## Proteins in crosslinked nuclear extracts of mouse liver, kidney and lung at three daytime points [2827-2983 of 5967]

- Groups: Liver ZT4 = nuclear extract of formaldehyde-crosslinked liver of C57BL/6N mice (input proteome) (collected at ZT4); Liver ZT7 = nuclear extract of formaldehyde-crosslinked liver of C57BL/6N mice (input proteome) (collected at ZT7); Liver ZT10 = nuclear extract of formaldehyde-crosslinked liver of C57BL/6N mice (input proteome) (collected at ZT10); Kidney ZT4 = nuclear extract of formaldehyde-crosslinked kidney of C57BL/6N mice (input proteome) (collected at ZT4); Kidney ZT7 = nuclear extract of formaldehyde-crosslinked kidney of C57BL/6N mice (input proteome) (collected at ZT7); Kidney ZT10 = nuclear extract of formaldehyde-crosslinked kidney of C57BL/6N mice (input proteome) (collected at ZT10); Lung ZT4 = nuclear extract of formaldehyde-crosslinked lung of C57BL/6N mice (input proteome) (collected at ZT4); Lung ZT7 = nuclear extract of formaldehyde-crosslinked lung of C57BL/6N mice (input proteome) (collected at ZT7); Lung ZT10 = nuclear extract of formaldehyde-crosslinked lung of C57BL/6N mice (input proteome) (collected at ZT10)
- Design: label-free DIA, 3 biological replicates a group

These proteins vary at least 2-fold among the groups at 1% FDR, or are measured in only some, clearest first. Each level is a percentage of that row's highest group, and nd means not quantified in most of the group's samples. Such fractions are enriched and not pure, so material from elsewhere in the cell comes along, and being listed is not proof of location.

gene_name,accession,protein_name,Liver ZT4,Liver ZT7,Liver ZT10,Kidney ZT4,Kidney ZT7,Kidney ZT10,Lung ZT4,Lung ZT7,Lung ZT10
Ncf1,Q09014,Neutrophil cytosol factor 1,30,29,28,nd,nd,nd,99,100,61
Thrap3,Q569Z6,Thyroid hormone receptor-associated protein 3,84,100,42,80,81,37,28,26,39
Tkt,P40142,Transketolase,36,18,70,18,22,100,35,41,32
Fam98a,Q3TJZ6,Protein FAM98A,49,100,67,52,58,50,23,26,24
Dynlrb1,P62627,Dynein light chain roadblock-type 1,20,21,22,74,61,34,86,100,70
Pabpc1,P29341,Polyadenylate-binding protein 1,75,100,70,49,49,32,34,33,35
Aacs,Q9D2R0,Acetoacetyl-CoA synthetase,36,30,100,47,61,94,16,20,18
Ppp5c,Q60676,Serine/threonine-protein phosphatase 5,32,21,64,41,45,100,80,83,43
Coq3,Q8BMS4,"Ubiquinone biosynthesis O-methyltransferase, mitochondrial",64,51,100,60,53,61,19,nd,nd
Slc25a51,Q5HZI9,Mitochondrial nicotinamide adenine dinucleotide transporter SLC25A51,14,16,19,35,50,100,38,46,39
Man2b1,O09159,Lysosomal alpha-mannosidase,99,91,86,100,58,56,25,37,38
Tstd3,Q9D0B5,Thiosulfate sulfurtransferase/rhodanese-like domain-containing protein 3,100,50,75,49,33,23,nd,10,nd
Dctn4,Q8CBY8,Dynactin subunit 4,22,27,34,37,54,58,95,90,100
Irgm2,A0A140LIF8,Immunity-related GTPase family M protein 2,37,45,67,15,18,23,100,89,80
Hrc,G5E8J6,Histidine rich calcium binding protein,nd,nd,16,5,nd,nd,100,21,26
Mgl2,A9XX86,Macrophage galactose N-acetyl-galactosamine specific lectin 2,nd,nd,nd,52,41,21,97,100,85
Capn1,O35350,Calpain-1 catalytic subunit,18,31,35,24,28,57,98,100,98
Acnat1,A2AKK5,Acyl-coenzyme A amino acid N-acyltransferase 1,14,14,26,29,23,100,nd,nd,nd
Mtdh,Q80WJ7,Protein LYRIC,100,81,62,47,49,26,30,26,36
Slc16a10,Q3U9N9,Monocarboxylate transporter 10,22,48,50,23,26,100,17,19,nd
Cchcr1,Q8K2I2,Coiled-coil alpha-helical rod protein 1,nd,nd,nd,26,25,13,100,32,88
U2af1,Q9D883,Splicing factor U2AF 35 kDa subunit,92,100,39,71,73,26,25,22,35
Wasf2,Q8BH43,Actin-binding protein WASF2,39,34,28,49,45,28,95,87,100
Txnip,Q8BG60,Thioredoxin-interacting protein,nd,nd,25,13,40,44,100,95,95
Pars2,Q8CFI5,"Probable proline--tRNA ligase, mitochondrial",46,56,62,54,37,100,14,20,14
Mettl15,Q9DCL4,12S rRNA N(4)-cytidine methyltransferase METTL15,29,nd,24,86,65,100,20,26,34
Cdk12,Q14AX6,Cyclin-dependent kinase 12,100,77,45,31,62,25,47,32,55
Dock2,Q8C3J5,Dedicator of cytokinesis protein 2,nd,32,31,nd,19,25,100,77,85
Rps11,P62281,Small ribosomal subunit protein uS17,42,100,80,17,25,40,14,15,19
Ankrd40,Q5SUE8,Ankyrin repeat domain-containing protein 40,26,22,26,28,25,14,76,75,100
Mmgt1,Q8K273,ER membrane protein complex subunit 5,76,88,73,100,69,71,42,33,41
Apbb2,Q9DBR4,Amyloid beta precursor protein binding family B member 2,nd,nd,nd,40,51,33,91,84,100
Col4a6,B1AVK5,"Collagen, type IV, alpha 6",nd,nd,nd,14,20,nd,58,21,100
Nudt12,Q9DCN1,NAD-capped RNA hydrolase NUDT12,72,79,100,53,90,54,10,8,9
Twf1,Q91YR1,Twinfilin-1,27,41,34,60,48,59,85,100,59
Nme3,Q9WV85,Nucleoside diphosphate kinase 3,33,27,51,44,40,100,31,38,26
Itpkb,B2RXC2,Kinase,nd,nd,nd,27,23,27,98,100,97
Abcd2,Q61285,ATP-binding cassette sub-family D member 2,63,38,100,nd,nd,nd,14,9,11
Sema4g,Q9WUH7,Semaphorin-4G,79,67,100,15,nd,11,nd,nd,nd
Ushbp1,Q8R370,Harmonin-binding protein USHBP1,13,nd,9,41,23,nd,83,65,100
Abca2,P41234,ATP-binding cassette sub-family A member 2,41,nd,69,59,60,100,18,25,15
Uqcrh,P99028,"Cytochrome b-c1 complex subunit 6, mitochondrial",69,18,45,100,84,56,29,29,21
Lzic,Q8K3C3,Protein LZIC,10,24,18,39,47,16,51,100,28
Lamtor5,Q9D1L9,Ragulator complex protein LAMTOR5,29,16,21,100,74,43,69,71,50
Arhgef6,Q8K4I3,Rho guanine nucleotide exchange factor 6,nd,31,24,26,28,33,85,74,100
Cdc42ep2,Q8JZX9,Cdc42 effector protein 2,24,20,nd,58,30,nd,100,93,97
Stk10,O55098,Serine/threonine-protein kinase 10,33,37,29,39,54,47,86,100,70
Syk,P48025,Tyrosine-protein kinase SYK,nd,17,18,nd,nd,nd,81,85,100
Lin7c,O88952,Protein lin-7 homolog C,31,32,20,100,72,44,62,62,60
Pttg1ip,Q8R143,Pituitary tumor-transforming gene 1 protein-interacting protein,19,30,42,44,47,48,64,84,100
Tax1bp1,Q3UKC1,Tax1-binding protein 1 homolog,40,33,34,89,100,91,81,76,95
Cmc2,Q8K199,COX assembly mitochondrial protein 2 homolog,53,32,27,100,48,47,15,18,13
Ptrh2,Q8R2Y8,"Peptidyl-tRNA hydrolase 2, mitochondrial",96,56,100,36,33,41,31,34,40
Ufsp1,Q9CZP0,Ufm1-specific protease 1,25,32,36,100,73,61,31,30,32
Chchd2,Q9D1L0,Coiled-coil-helix-coiled-coil-helix domain-containing protein 2,100,51,87,50,25,28,21,21,20
Recql5,Q8VID5,ATP-dependent DNA helicase Q5,42,89,100,20,22,38,19,23,22
Lmnb2,P21619,Lamin-B2,78,73,41,100,81,44,38,29,53
Fhip2a,Q8CDM8,FHF complex subunit HOOK interacting protein 2A,67,92,100,19,29,56,56,60,70
Me1,P06801,NADP-dependent malic enzyme,36,31,100,45,57,83,24,28,15
Arhgef3,Q91X46,Rho guanine nucleotide exchange factor 3,nd,25,nd,nd,21,34,95,89,100
Plxnb1,Q8CJH3,Plexin-B1,63,65,58,39,28,45,76,81,100
Farp1,F8VPU2,"FERM, ARHGEF and pleckstrin domain-containing protein 1",22,37,29,27,29,33,71,66,100
Rab4b,Q91ZR1,Ras-related protein Rab-4B,45,22,58,61,56,99,82,100,85
Mocs3,A2BDX3,Adenylyltransferase and sulfurtransferase MOCS3,63,100,81,45,55,49,29,24,40
Lmf1,Q3U3R4,Lipase maturation factor 1,63,68,100,14,15,39,28,19,21
Hkdc1,Q91W97,Hexokinase HKDC1,100,76,84,17,74,68,nd,23,nd
Ptpn1,P35821,Tyrosine-protein phosphatase non-receptor type 1,31,48,40,24,22,44,78,100,89
Prpsap1,Q9D0M1,Phosphoribosyl pyrophosphate synthase-associated protein 1,69,79,100,28,35,60,49,55,41
Fntb,Q8K2I1,Protein farnesyltransferase subunit beta,nd,nd,26,17,24,55,77,100,48
Aspdh,Q9DCQ2,Aspartate dehydrogenase domain-containing protein,46,70,100,48,48,28,nd,nd,nd
Hcls1,P49710,Hematopoietic lineage cell-specific protein,35,33,28,32,30,23,91,100,85
Farsb,Q9WUA2,Phenylalanine--tRNA ligase beta subunit,84,84,100,29,51,47,35,33,37
Lias,Q99M04,"Lipoyl synthase, mitochondrial",68,57,61,100,62,61,26,24,21
Pygb,Q8CI94,"Glycogen phosphorylase, brain form",32,31,30,24,36,83,95,100,82
Mob2,Q8VI63,MOB kinase activator 2,20,40,51,28,36,49,78,100,51
Prps1,Q9D7G0,Ribose-phosphate pyrophosphokinase 1,70,90,100,29,28,58,43,43,32
Galnt7,Q80VA0,N-acetylgalactosaminyltransferase 7,11,nd,nd,nd,nd,100,nd,83,58
Tor4a,Q8BH02,Torsin-4A,nd,25,nd,22,20,33,100,90,99
Rps15,P62843,Small ribosomal subunit protein uS19,81,100,72,66,56,23,26,30,25
Smc2,Q8CG48,Structural maintenance of chromosomes protein 2,29,19,24,24,28,37,100,72,85
Snap23,O09044,Synaptosomal-associated protein 23,35,25,19,78,53,51,98,100,80
Tars2,Q3UQ84,"Threonine--tRNA ligase, mitochondrial",74,75,90,46,55,100,26,29,24
Trmt10c,Q3UFY8,tRNA methyltransferase 10 homolog C,73,58,78,100,100,100,38,37,31
Aldh8a1,Q8BH00,2-aminomuconic semialdehyde dehydrogenase,53,33,100,21,27,45,nd,nd,17
Fbl,P35550,rRNA 2'-O-methyltransferase fibrillarin,53,100,50,19,26,19,14,9,24
Mapk12,O08911,Mitogen-activated protein kinase 12,nd,nd,29,29,39,37,100,94,56
Epha2,Q03145,Ephrin type-A receptor 2,nd,19,20,nd,nd,nd,75,100,95
Q8C3W1,Q8C3W1,Uncharacterized protein C1orf198 homolog,23,39,24,50,59,29,83,100,86
Mrpl55,Q9CZ83,Large ribosomal subunit protein mL55,52,23,64,100,62,42,15,11,nd
Tmem259,Q8CIV2,Membralin,46,51,27,44,22,100,36,58,41
Gclc,P97494,Glutamate--cysteine ligase catalytic subunit,53,47,88,45,52,100,28,46,26
Gipc3,Q8R5M0,PDZ domain-containing protein GIPC3,nd,nd,nd,nd,nd,20,77,100,75
P10404,P10404,MLV-related proviral Env polyprotein,20,nd,31,84,nd,34,99,100,46
Pde3b,Q61409,"cGMP-inhibited 3',5'-cyclic phosphodiesterase 3B",86,87,100,17,nd,nd,nd,nd,nd
Gsk3a,Q2NL51,Glycogen synthase kinase-3 alpha,35,29,44,86,79,84,100,77,90
Sec11c,Q9D8V7,Signal peptidase complex catalytic subunit SEC11C,27,53,83,30,23,29,100,78,93
Mink1,Q9JM52,Misshapen-like kinase 1,37,38,31,53,47,42,86,89,100
Hdhd2,Q3UGR5,Haloacid dehalogenase-like hydrolase domain-containing protein 2,29,24,36,83,89,73,60,100,43
Rbms1,Q91W59,"RNA-binding motif, single-stranded-interacting protein 1",58,46,34,33,30,24,67,72,100
Oxld1,Q9CR10,Oxidoreductase-like domain-containing protein 1,44,30,34,100,80,43,23,20,18
Mybpc3,O70468,"Myosin-binding protein C, cardiac-type",20,nd,nd,nd,nd,nd,100,7,46
Lsg1,Q3UM18,Large subunit GTPase 1 homolog,97,100,98,49,51,66,49,48,34
Cacul1,Q8R0X2,CDK2-associated and cullin domain-containing protein 1,89,88,100,75,67,61,37,34,30
Ap1m2,Q9WVP1,AP-1 complex subunit mu-2,nd,nd,nd,24,20,100,31,48,40
Dmac2,Q9D7K5,Distal membrane-arm assembly complex protein 2,37,26,38,100,57,64,16,25,nd
Srp14,P16254,Signal recognition particle 14 kDa protein,86,100,54,47,36,25,31,28,25
Blvrb,Q923D2,Flavin reductase (NADPH),30,24,41,73,43,20,63,100,44
Afg3l2,Q8JZQ2,Mitochondrial inner membrane m-AAA protease component AFG3L2,86,25,87,47,48,100,40,47,35
Met,P16056,Hepatocyte growth factor receptor,73,77,67,80,100,100,nd,18,nd
Fyn,P39688,Tyrosine-protein kinase Fyn,33,22,nd,nd,14,nd,73,80,100
Khk,P97328,Ketohexokinase,32,25,72,82,82,100,nd,nd,nd
Cdipt,Q8VDP6,CDP-diacylglycerol--inositol 3-phosphatidyltransferase,25,57,20,26,23,100,58,60,40
Pls1,Q3V0K9,Plastin-1,nd,26,6,80,100,94,34,55,46
0610009B22Rik,Q8R3W2,RIKEN cDNA 0610009B22 gene,12,15,20,100,52,55,nd,nd,nd
Zc3h11a,Q6NZF1,Zinc finger CCCH domain-containing protein 11A,100,95,69,49,67,56,40,33,52
Insr,P15208,Insulin receptor,98,92,100,36,33,60,49,41,42
Umps,P13439,Uridine 5'-monophosphate synthase,64,53,100,33,40,66,41,38,18
Jchain,P01592,Immunoglobulin J chain,41,54,74,100,27,8,22,28,12
Sash1,P59808,SAM and SH3 domain-containing protein 1,43,42,46,35,49,33,94,97,100
Mien1,Q9CQ86,Migration and invasion enhancer 1,20,25,26,100,79,22,22,38,13
Eef2k,O08796,Eukaryotic elongation factor 2 kinase,71,55,100,35,20,43,71,65,56
Gabarapl1,Q8R3R8,Gamma-aminobutyric acid receptor-associated protein-like 1,61,56,74,100,77,55,30,41,22
Plcg1,Q62077,"1-phosphatidylinositol 4,5-bisphosphate phosphodiesterase gamma-1",52,66,89,18,23,46,100,88,99
F8a1,Q00558,40-kDa huntingtin-associated protein,32,37,37,73,100,79,54,56,79
Atic,Q9CWJ9,Bifunctional purine biosynthesis protein ATIC,73,58,100,29,36,71,86,95,65
Ciapin1,Q8WTY4,Anamorsin,26,35,35,98,100,50,36,38,21
Erp29,P57759,Endoplasmic reticulum resident protein 29,35,24,32,83,63,51,79,100,57
Creg1,O88668,Protein CREG1,100,96,84,74,32,30,30,35,31
Slc7a8,Q9QXW9,Large neutral amino acids transporter small subunit 2,nd,nd,nd,18,29,100,nd,nd,nd
Cpd,O89001,Carboxypeptidase D,43,22,39,72,82,59,100,92,77
Cnksr3,Q8BMA3,Connector enhancer of kinase suppressor of ras 3,38,47,23,68,100,86,64,64,65
Abr,Q5SSL4,Active breakpoint cluster region-related protein,nd,15,nd,61,48,100,77,64,63
Rreb1,Q3UH06,Ras-responsive element-binding protein 1,100,99,54,57,69,62,41,26,39
Rufy2,Q8R4C2,RUN and FYVE domain-containing protein 2,nd,21,16,46,81,86,56,70,100
Pcmt1,P23506,Protein-L-isoaspartate(D-aspartate) O-methyltransferase,21,27,23,75,66,32,80,100,51
Idua,P48441,Alpha-L-iduronidase,56,43,48,nd,18,21,67,100,51
Gtpbp2,Q3UJK4,GTP-binding protein 2,nd,nd,nd,nd,12,48,73,100,88
Timm21,Q8CCM6,Mitochondrial import inner membrane translocase subunit Tim21,81,77,100,50,51,59,31,24,16
Ager,Q62151,Advanced glycosylation end product-specific receptor,25,nd,nd,nd,nd,nd,94,100,84
Ogfod2,Q9CQ04,2-oxoglutarate and iron-dependent oxygenase domain-containing protein 2,66,86,100,47,52,57,21,24,29
Rpl34,Q9D1R9,Large ribosomal subunit protein eL34,49,77,100,33,34,85,18,14,17
Fis1,Q9CQ92,Mitochondrial fission 1 protein,47,26,51,100,85,95,63,61,46
Cacnb1,Q8R3Z5,Voltage-dependent L-type calcium channel subunit beta-1,nd,nd,nd,nd,11,nd,100,37,47
Pam,P97467,Peptidyl-glycine alpha-amidating monooxygenase,nd,nd,nd,27,19,21,100,60,90
Trim72,Q1XH17,Tripartite motif-containing protein 72,nd,nd,12,37,nd,nd,100,8,26
Etv6,P97360,Transcription factor ETV6,39,63,20,100,99,36,21,26,30
Inhca,Q9DBD0,Inhibitor of carbonic anhydrase,56,65,100,35,19,26,37,50,33
Mga,A2AWL7,MAX gene-associated protein,67,100,nd,37,43,61,13,nd,13
Rap2c,Q8BU31,Ras-related protein Rap-2c,52,30,60,45,30,23,100,79,81
Pcna,P17918,Proliferating cell nuclear antigen,55,43,41,32,33,27,100,100,40
Eepd1,Q3TGW2,Endonuclease/exonuclease/phosphatase family domain-containing protein 1,77,64,100,nd,nd,nd,38,32,32
Cd40,P27512,Tumor necrosis factor receptor superfamily member 5,nd,nd,nd,13,nd,nd,66,100,100
Rpl7,P14148,Large ribosomal subunit protein uL30,60,98,100,22,28,36,14,15,29
Actn3,O88990,Alpha-actinin-3,nd,nd,5,5,7,5,100,10,11
Cad,B2RQC6,Multifunctional protein CAD,50,82,82,20,26,72,73,77,100
Apoh,Q01339,Beta-2-glycoprotein 1,43,34,45,86,43,32,95,100,96
Ndufaf1,Q9CWX2,"Complex I intermediate-associated protein 30, mitochondrial",66,32,72,73,53,100,31,33,29